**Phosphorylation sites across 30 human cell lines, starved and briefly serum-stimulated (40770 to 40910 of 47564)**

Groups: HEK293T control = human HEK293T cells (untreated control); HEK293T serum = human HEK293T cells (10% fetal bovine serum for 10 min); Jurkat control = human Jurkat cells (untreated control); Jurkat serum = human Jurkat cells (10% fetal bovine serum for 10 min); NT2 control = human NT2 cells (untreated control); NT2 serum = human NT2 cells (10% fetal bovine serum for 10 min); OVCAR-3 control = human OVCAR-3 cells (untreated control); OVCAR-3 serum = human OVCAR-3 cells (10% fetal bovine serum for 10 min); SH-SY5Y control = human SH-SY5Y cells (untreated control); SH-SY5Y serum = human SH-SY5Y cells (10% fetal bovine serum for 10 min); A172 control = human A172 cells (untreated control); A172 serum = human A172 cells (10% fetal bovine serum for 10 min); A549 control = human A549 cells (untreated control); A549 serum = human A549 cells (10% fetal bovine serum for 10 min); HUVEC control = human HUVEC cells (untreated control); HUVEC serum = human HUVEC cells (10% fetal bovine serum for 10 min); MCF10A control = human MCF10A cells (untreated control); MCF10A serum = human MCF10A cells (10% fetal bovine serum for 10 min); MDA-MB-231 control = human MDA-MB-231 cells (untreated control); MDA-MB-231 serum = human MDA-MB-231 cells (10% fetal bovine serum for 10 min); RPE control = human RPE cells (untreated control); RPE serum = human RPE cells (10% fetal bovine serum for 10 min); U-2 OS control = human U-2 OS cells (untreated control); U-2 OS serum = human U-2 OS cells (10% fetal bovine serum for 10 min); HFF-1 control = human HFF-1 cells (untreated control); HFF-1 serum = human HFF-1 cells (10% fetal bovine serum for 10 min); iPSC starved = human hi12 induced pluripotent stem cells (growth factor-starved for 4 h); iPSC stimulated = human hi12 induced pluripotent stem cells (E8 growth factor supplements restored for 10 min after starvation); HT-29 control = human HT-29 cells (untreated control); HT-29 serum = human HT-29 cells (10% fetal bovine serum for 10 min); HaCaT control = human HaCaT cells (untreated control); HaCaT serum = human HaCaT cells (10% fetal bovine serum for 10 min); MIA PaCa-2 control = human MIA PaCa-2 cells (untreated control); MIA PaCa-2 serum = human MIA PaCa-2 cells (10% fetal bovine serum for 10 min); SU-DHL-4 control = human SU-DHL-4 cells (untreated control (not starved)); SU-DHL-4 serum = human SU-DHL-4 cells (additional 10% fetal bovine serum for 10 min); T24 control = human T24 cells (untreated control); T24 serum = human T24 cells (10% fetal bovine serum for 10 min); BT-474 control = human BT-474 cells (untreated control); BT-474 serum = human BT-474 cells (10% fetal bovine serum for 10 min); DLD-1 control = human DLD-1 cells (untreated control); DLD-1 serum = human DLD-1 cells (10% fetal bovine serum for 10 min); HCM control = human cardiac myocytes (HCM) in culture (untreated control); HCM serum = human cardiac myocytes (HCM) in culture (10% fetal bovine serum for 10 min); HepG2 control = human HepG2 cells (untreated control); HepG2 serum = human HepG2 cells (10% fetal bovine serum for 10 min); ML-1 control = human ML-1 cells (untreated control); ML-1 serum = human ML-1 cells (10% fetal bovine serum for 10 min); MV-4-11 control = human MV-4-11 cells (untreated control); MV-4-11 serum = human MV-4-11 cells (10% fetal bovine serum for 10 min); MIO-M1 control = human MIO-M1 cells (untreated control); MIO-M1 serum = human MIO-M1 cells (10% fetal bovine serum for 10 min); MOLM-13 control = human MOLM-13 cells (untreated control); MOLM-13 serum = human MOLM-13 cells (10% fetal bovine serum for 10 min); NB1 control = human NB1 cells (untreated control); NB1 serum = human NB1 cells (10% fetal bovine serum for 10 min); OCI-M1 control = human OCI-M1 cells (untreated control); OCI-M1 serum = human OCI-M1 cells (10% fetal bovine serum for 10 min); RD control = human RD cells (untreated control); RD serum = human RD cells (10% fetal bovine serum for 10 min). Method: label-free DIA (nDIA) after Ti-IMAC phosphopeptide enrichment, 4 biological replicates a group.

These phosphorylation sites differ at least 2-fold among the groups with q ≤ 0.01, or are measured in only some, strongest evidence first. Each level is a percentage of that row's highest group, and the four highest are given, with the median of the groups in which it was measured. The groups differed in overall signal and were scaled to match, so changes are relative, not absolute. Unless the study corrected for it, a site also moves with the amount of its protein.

gene name	residue	protein id	levels
NXF3	S217	Q9H4D5	MV-4-11 control (100), MV-4-11 serum (70), MOLM-13 control (26), OCI-M1 control (23), median of 6 (23)
CREBZF	T18	Q9NS37	ML-1 control (100), ML-1 serum (7)
CASKIN1	S935	Q8WXD9	NB1 serum (100), NB1 control (67), HEK293T control (36), SH-SY5Y serum (32), median of 8 (31)
EP300	T841	Q09472	MV-4-11 control (100), MV-4-11 serum (4)
NBR1	S622	Q14596	HEK293T serum (100), HEK293T control (4)
KANK4	S92	Q5T7N3	HepG2 control (100), HepG2 serum (89), MIA PaCa-2 serum (48), MIA PaCa-2 control (42), median of 6 (42)
PCDH18	S778	Q9HCL0	HCM control (100), HCM serum (93), MIO-M1 serum (74), MIO-M1 control (4)
TMEM108	S534	Q6UXF1	NB1 control (100), NB1 serum (4)
MYO9B	S2035	Q13459	T24 control (100), T24 serum (46), MV-4-11 control (27), ML-1 serum (27), median of 12 (16)
GTF3C1	S1969	Q12789	U-2 OS control (100), U-2 OS serum (83), SH-SY5Y serum (69), SH-SY5Y control (41), median of 10 (27)
RIPOR2	S585	Q9Y4F9	ML-1 serum (100), HFF-1 serum (61), MCF10A serum (21), HFF-1 control (13), median of 8 (8)
KIAA1217	S1091	Q5T5P2	HaCaT control (100), HaCaT serum (56), OVCAR-3 control (54), HT-29 serum (26), median of 8 (24)
SUPV3L1	T721	Q8IYB8	U-2 OS control (100), A172 serum (89), Jurkat control (42), A172 control (16), median of 6 (16)
SIT1	Y95	Q9Y3P8	Jurkat serum (100), Jurkat control (3)
VIPAS39	S487	Q9H9C1	HFF-1 control (100), SH-SY5Y serum (48), T24 control (41), MCF10A control (28), median of 10 (18)
LRIF1	S377	Q5T3J3	OVCAR-3 control (100), OVCAR-3 serum (4)
RBM39	S228	Q14498	HUVEC serum (100), HUVEC control (90), SU-DHL-4 control (42), SU-DHL-4 serum (22), median of 8 (20)
FAM83H	T414	Q6ZRV2	HaCaT control (100), HaCaT serum (45), OVCAR-3 control (8), OVCAR-3 serum (7)
PRDM4	S792	Q9UKN5	HEK293T serum (100), HEK293T control (94), DLD-1 serum (93), DLD-1 control (81), median of 12 (35)
MYO18B	S2296	Q8IUG5	U-2 OS serum (100), U-2 OS control (89), OCI-M1 serum (42), OCI-M1 control (41), median of 6 (41)
WDR44	S66	Q5JSH3	RPE control (100), HFF-1 control (92), iPSC starved (27), HFF-1 serum (23), median of 6 (23)
RECK	S620	O95980	HCM control (100), HCM serum (6)
PARG	T139	Q86W56	NT2 control (100), NT2 serum (84), OVCAR-3 control (61), MDA-MB-231 control (55), median of 10 (44)
SLC12A8	S665	A0AV02	OVCAR-3 serum (100), OVCAR-3 control (97), DLD-1 serum (24), MCF10A control (24), median of 6 (24)
MATR3	S631	P43243	Jurkat control (100), SU-DHL-4 serum (33), SH-SY5Y serum (18), SH-SY5Y control (14), median of 6 (14)
CDK11B	Y762	P21127	OVCAR-3 serum (100), OVCAR-3 control (37), Jurkat control (28), HUVEC serum (14), median of 6 (14)
MARCKSL1	S165	P49006	iPSC stimulated (100), U-2 OS serum (47), NT2 serum (29), OCI-M1 serum (26), median of 10 (20)
ESYT2	S699	A0FGR8	HUVEC control (100), BT-474 serum (77), BT-474 control (53), HUVEC serum (2)
NINL	S1024	Q9Y2I6	ML-1 serum (100), ML-1 control (43), MIO-M1 serum (27), MIO-M1 control (4)
SRSF2	S221	Q01130	SU-DHL-4 control (100), Jurkat control (45), MIA PaCa-2 serum (29), SU-DHL-4 serum (27), median of 8 (17)
DSG2	S754	Q14126	BT-474 control (100), BT-474 serum (99), iPSC starved (36), iPSC stimulated (14)
NUP205	T72	Q92621	MV-4-11 control (100), MV-4-11 serum (94), HUVEC control (85), HT-29 control (48), median of 8 (36)
GRAMD1B	S21	Q3KR37	NB1 serum (100), NB1 control (32), MIO-M1 serum (17), MIO-M1 control (17)
UBN1	T629	Q9NPG3	MV-4-11 serum (100), U-2 OS control (67), OCI-M1 serum (7), U-2 OS serum (7), median of 6 (7)
MORC4	S538	Q8TE76	DLD-1 control (100), DLD-1 serum (8)
MYG1	S284	Q9HB07	A549 control (100), T24 control (49), T24 serum (35), OVCAR-3 control (32), median of 20 (19)
ARHGEF5	S1019	Q12774	OVCAR-3 control (100), HT-29 control (87), HT-29 serum (54), OVCAR-3 serum (42), median of 6 (42)
FLRT2	S651	O43155	MIO-M1 control (100), RD control (49), RD serum (23), MIO-M1 serum (4)
BABAM1	S66	Q9NWV8	MV-4-11 control (100), MV-4-11 serum (74), Jurkat control (70), T24 serum (48), median of 14 (19)
FAM83B	S538	Q5T0W9	HaCaT control (100), OVCAR-3 control (61), HaCaT serum (51), OVCAR-3 serum (42), median of 8 (15)
SOX8	Y440	P57073	RD serum (100), RD control (4)
KIF5C	S383	O60282	OVCAR-3 serum (100), HEK293T serum (100), HEK293T control (88), HUVEC serum (79), median of 14 (42)
ERCC5	S307	P28715	MV-4-11 control (100), HaCaT serum (50), HaCaT control (11), HepG2 control (10), median of 6 (10)
SALL1	S985	Q9NSC2	iPSC stimulated (100), NT2 serum (44), HFF-1 serum (34), HEK293T serum (25), median of 12 (15)
PTDSS1	S425	P48651	MOLM-13 serum (100), OCI-M1 serum (85), Jurkat serum (72), Jurkat control (69), median of 10 (57)
ACVR2B	T501	Q13705	MIA PaCa-2 control (100), MIA PaCa-2 serum (4)
LARP4B	S498	Q92615	SU-DHL-4 control (100), HaCaT serum (88), MIA PaCa-2 serum (85), SU-DHL-4 serum (71), median of 16 (26)
BIRC6	T1706	Q9NR09	U-2 OS control (100), A549 control (92), U-2 OS serum (90), A549 serum (78), median of 12 (42)
LMO7	S1304	Q8WWI1	HFF-1 serum (100), HFF-1 control (86), RPE serum (45), RPE control (16), median of 6 (16)
COL1A2	T1283	P08123	RD control (100), RD serum (90), HUVEC control (25), HUVEC serum (15)
PTPRCAP	S99	Q14761	SU-DHL-4 serum (100), SU-DHL-4 control (64), Jurkat control (55), Jurkat serum (13)
CEP250	S1993	Q9BV73	SU-DHL-4 control (100), SU-DHL-4 serum (64), Jurkat control (8), Jurkat serum (7)
CDK1	T222	P06493	OCI-M1 serum (100), Jurkat serum (61), OCI-M1 control (54), MV-4-11 serum (44), median of 8 (35)
NHSL1	S1523	Q5SYE7	HaCaT serum (100), HaCaT control (3)
MAST2	S278	Q6P0Q8	MIA PaCa-2 control (100), DLD-1 control (86), DLD-1 serum (61), MIA PaCa-2 serum (4)
POLA1	S195	P09884	NT2 serum (100), HepG2 control (34), DLD-1 serum (22), NT2 control (21), median of 8 (19)
ARPP21	S364	Q9UBL0	Jurkat control (100), Jurkat serum (10)
MTCL2	S1482	O94964	T24 control (100), T24 serum (51), MIA PaCa-2 control (39), RD serum (23), median of 12 (17)
PPP2R1B	S128	P30154	OCI-M1 serum (100), OCI-M1 control (50), HEK293T serum (36), BT-474 serum (16), median of 6 (16)
KDM5C	Y1126	P41229	NT2 serum (100), HepG2 serum (66), MIA PaCa-2 control (64), MIA PaCa-2 serum (63), median of 24 (24)
CLMP	T320	Q9H6B4	HFF-1 control (100), HFF-1 serum (80), SH-SY5Y serum (48), SH-SY5Y control (42), median of 6 (42)
ANKIB1	S819	Q9P2G1	HFF-1 serum (100), HFF-1 control (90), MIA PaCa-2 serum (74), NB1 serum (41), median of 12 (23)
CDK6	S222	Q00534	SU-DHL-4 serum (100), SU-DHL-4 control (6)
WWC2	S7	Q6AWC2	iPSC stimulated (100), OVCAR-3 control (58), iPSC starved (50), OVCAR-3 serum (48), median of 26 (19)
TSSC4	S319	Q9Y5U2	SU-DHL-4 serum (100), SU-DHL-4 control (64), OVCAR-3 control (57), OVCAR-3 serum (4)
ANAPC1	S569	Q9H1A4	OCI-M1 control (100), OCI-M1 serum (33), MDA-MB-231 serum (14), MDA-MB-231 control (4)
RAB35	Y37	Q15286	HCM serum (100), HFF-1 serum (48), BT-474 control (45), HCM control (16), median of 6 (16)
ERBB2	S1073	P04626	BT-474 serum (100), BT-474 control (12)
TCF20	S1372	Q9UGU0	HepG2 serum (100), DLD-1 serum (67), OVCAR-3 control (39), DLD-1 control (14), median of 6 (14)
KDR	S1235	P35968	HUVEC control (100), HUVEC serum (46), iPSC starved (18), iPSC stimulated (17)
BRCA1	T208	P38398	SU-DHL-4 serum (100), SU-DHL-4 control (82), SH-SY5Y serum (19), SH-SY5Y control (8)
DST	S2829	Q03001	HFF-1 control (100), HFF-1 serum (28), RPE control (12), RPE serum (7)
WRN	S1400	Q14191	Jurkat control (100), Jurkat serum (96), NT2 control (62), OVCAR-3 control (31), median of 10 (23)
PRICKLE3	S590	O43900	OCI-M1 control (100), OCI-M1 serum (72), BT-474 control (31), MV-4-11 serum (23), median of 6 (23)
PTBP1	S502	P26599	MV-4-11 serum (100), MV-4-11 control (72), Jurkat serum (26), Jurkat control (17)
RTKN	T518	Q9BST9	NT2 control (100), NT2 serum (5)
CNK3/IPCEF1	S492	G9CGD6	ML-1 serum (100), ML-1 control (25), MIO-M1 serum (20), MOLM-13 control (19), median of 8 (17)
SEC24D	S828	O94855	MIO-M1 control (100), ML-1 serum (75), MIO-M1 serum (63), HepG2 control (50), median of 12 (18)
ACY1	S363	Q03154	MOLM-13 serum (100), MOLM-13 control (68), HCM serum (53), MCF10A serum (32), median of 6 (32)
ZNF326	T274	Q5BKZ1	HEK293T control (100), HEK293T serum (6)
PTPN6	S294	P29350	MV-4-11 serum (100), MOLM-13 serum (55), MV-4-11 control (50), MOLM-13 control (44), median of 6 (44)
MCEMP1	Y38	Q8IX19	MOLM-13 serum (100), MOLM-13 control (69), MV-4-11 control (23), MV-4-11 serum (13)
TNRC6A	S1585	Q8NDV7	MOLM-13 control (100), OCI-M1 serum (47), MDA-MB-231 serum (37), OCI-M1 control (37), median of 6 (37)
PELP1	S357	Q8IZL8	NT2 control (100), NT2 serum (95), HepG2 control (67), HepG2 serum (56), median of 6 (56)
NUP62	S398	P37198	SU-DHL-4 serum (100), SU-DHL-4 control (79), MV-4-11 control (54), MV-4-11 serum (44), median of 12 (31)
WDR43	S437	Q15061	Jurkat control (100), MIA PaCa-2 control (99), MIA PaCa-2 serum (71), SU-DHL-4 control (67), median of 14 (24)
ARHGAP32	Y1263	A7KAX9	HaCaT serum (100), HaCaT control (99), DLD-1 control (81), DLD-1 serum (41), median of 6 (41)
ARHGAP11A	T306	Q6P4F7	Jurkat serum (100), Jurkat control (4)
RSBN1L	S823	Q6PCB5	RD control (100), RD serum (100), BT-474 control (80), MIO-M1 control (68), median of 16 (33)
FA2H	S12	Q7L5A8	HT-29 control (100), HT-29 serum (89), BT-474 control (25), BT-474 serum (5)
TCEA3	S140	O75764	HepG2 control (100), RD control (94), RD serum (89), HT-29 control (46), median of 10 (37)
NFATC3	S265	Q12968	SU-DHL-4 control (100), SU-DHL-4 serum (92), Jurkat control (56), Jurkat serum (28), median of 6 (28)
RNF213	S88	Q63HN8	HCM control (100), ML-1 serum (89), ML-1 control (82), HCM serum (54), median of 12 (35)
ZNF830	T58	Q96NB3	OCI-M1 control (100), OCI-M1 serum (78), Jurkat control (72), MIO-M1 control (67), median of 12 (41)
TNKS1BP1	S1181	Q9C0C2	HaCaT control (100), HaCaT serum (4)
TBC1D13	S177	Q9NVG8	RD serum (100), RD control (90), MIO-M1 serum (78), HFF-1 control (53), median of 18 (30)
USP30	S210	Q70CQ3	HaCaT control (100), HaCaT serum (73), HEK293T control (68), U-2 OS control (28), median of 10 (20)
SPAG9	S597	O60271	ML-1 serum (100), ML-1 control (4)
ACTR3	Y202	P61158	MV-4-11 serum (100), RPE serum (52), MOLM-13 control (44), MV-4-11 control (32), median of 10 (28)
TCEA3	S164	O75764	HepG2 serum (100), HepG2 control (58), RD control (40), HT-29 serum (28), median of 6 (28)
ARL8B	S150	Q9NVJ2	MCF10A control (100), MCF10A serum (77), MOLM-13 control (73), MV-4-11 serum (59), median of 12 (42)
RSL1D1	T110	O76021	MOLM-13 control (100), MOLM-13 serum (14), iPSC stimulated (10), iPSC starved (4)
PKP2	S169	Q99959	OVCAR-3 control (100), OVCAR-3 serum (64), MDA-MB-231 control (61), A172 serum (56), median of 24 (26)
SLC41A3	S27	Q96GZ6	T24 control (100), T24 serum (94), OCI-M1 serum (25), OCI-M1 control (24)
TPD52	S144	P55327	T24 serum (100), T24 control (99), HaCaT serum (46), SU-DHL-4 control (45), median of 10 (32)
CLSPN	S1147	Q9HAW4	U-2 OS serum (100), U-2 OS control (69), NT2 serum (26), NT2 control (14), median of 6 (14)
XRN2	T433	Q9H0D6	OVCAR-3 control (100), MOLM-13 control (93), MOLM-13 serum (87), OCI-M1 serum (70), median of 8 (58)
PEAK1	S864	Q9H792	HCM serum (100), HCM control (15)
MIEF1	T58	Q9NQG6	NT2 control (100), NT2 serum (63), DLD-1 control (33), DLD-1 serum (18), median of 6 (18)
AKAP12	T1362	Q02952	iPSC stimulated (100), iPSC starved (3)
AGO3	T853	Q9H9G7	MDA-MB-231 control (100), MDA-MB-231 serum (58), MV-4-11 serum (41), MV-4-11 control (7)
AFAP1L2	Y56	Q8N4X5	HaCaT serum (100), HaCaT control (78), OVCAR-3 serum (22), OVCAR-3 control (13)
TYROBP	T85	O43914	MOLM-13 control (100), MOLM-13 serum (98), MV-4-11 control (37), MV-4-11 serum (4)
PPP1R11	S45	O60927	Jurkat serum (100), Jurkat control (45), HUVEC serum (20), HUVEC control (16), median of 6 (16)
NFIC	S477	P08651	U-2 OS control (100), MDA-MB-231 control (17), U-2 OS serum (10), MDA-MB-231 serum (7)
DOK5	S256	Q9P104	MIO-M1 serum (100), MIO-M1 control (8), ML-1 control (7), ML-1 serum (3)
LMNA	T394	P02545	A172 serum (100), T24 serum (25), T24 control (18), A172 control (4)
LYST	S3495	Q99698	MOLM-13 control (100), MOLM-13 serum (95), MV-4-11 control (12), MV-4-11 serum (10)
SCFD1	S437	Q8WVM8	MDA-MB-231 serum (100), MDA-MB-231 control (95), MIA PaCa-2 serum (45), MIA PaCa-2 control (34), median of 10 (21)
SUN1	T112	O94901	RD control (100), RD serum (18), HCM control (11), HCM serum (3)
RBMS2	Y282	Q15434	HaCaT serum (100), NB1 control (47), BT-474 control (27), MIA PaCa-2 control (22), median of 8 (20)
TAPT1	T504	Q6NXT6	MIO-M1 serum (100), MIO-M1 control (21), MDA-MB-231 control (9), MDA-MB-231 serum (5)
ARHGEF2	S941	Q92974	SU-DHL-4 serum (100), SU-DHL-4 control (4)
CEP131	S52	Q9UPN4	T24 control (100), T24 serum (71), HEK293T serum (10), HEK293T control (4)
EVPL	S1392	Q92817	OVCAR-3 control (100), OVCAR-3 serum (5)
TNIK	S954	Q9UKE5	iPSC stimulated (100), iPSC starved (98), RD serum (36), RD control (34), median of 6 (34)
ZCCHC8	T374	Q6NZY4	MOLM-13 control (100), ML-1 serum (38), MOLM-13 serum (11), ML-1 control (3)
MKI67	S174	P46013	SU-DHL-4 serum (100), OVCAR-3 control (49), SU-DHL-4 control (46), OVCAR-3 serum (45), median of 6 (45)
ANLN	S923	Q9NQW6	MIO-M1 serum (100), MIO-M1 control (14)
USP54	S1058	Q70EL1	OVCAR-3 control (100), MIA PaCa-2 control (46), MIA PaCa-2 serum (44), U-2 OS control (31), median of 8 (25)
PPP1R12A	T443 and/or Y446	O14974	NB1 serum (100), NB1 control (71), MIO-M1 serum (62), HCM serum (36), median of 6 (36)
PPIL4	Y339	Q8WUA2	A549 control (100), A549 serum (8)
EPS8L1	S631	Q8TE68	HT-29 serum (100), HT-29 control (98), MCF10A control (82), MCF10A serum (64), median of 12 (40)
GARIN5B	S608	Q8N5Q1	HT-29 serum (100), HT-29 control (98), MDA-MB-231 serum (97), MDA-MB-231 control (84), median of 18 (46)
PAF1	S118	Q8N7H5	SH-SY5Y control (100), SH-SY5Y serum (5)
AFF1	S709	P51825	MV-4-11 control (100), MV-4-11 serum (58), ML-1 control (16), ML-1 serum (6)
SNX6	S314	Q9UNH7	ML-1 serum (100), MOLM-13 serum (75), MOLM-13 control (58), MDA-MB-231 serum (25), median of 6 (25)
KMT2C	T4272	Q8NEZ4	SU-DHL-4 serum (100), iPSC starved (58), iPSC stimulated (20), SU-DHL-4 control (3)
ERCC6L	S829	Q2NKX8	U-2 OS control (100), U-2 OS serum (94), iPSC stimulated (62), iPSC starved (58), median of 6 (58)
DCLK2	S320	Q8N568	RPE control (100), ML-1 serum (54), RPE serum (49), ML-1 control (5)
EIF4ENIF1	S734	Q9NRA8	NB1 control (100), NB1 serum (66), MIA PaCa-2 control (29), NT2 control (15), median of 10 (10)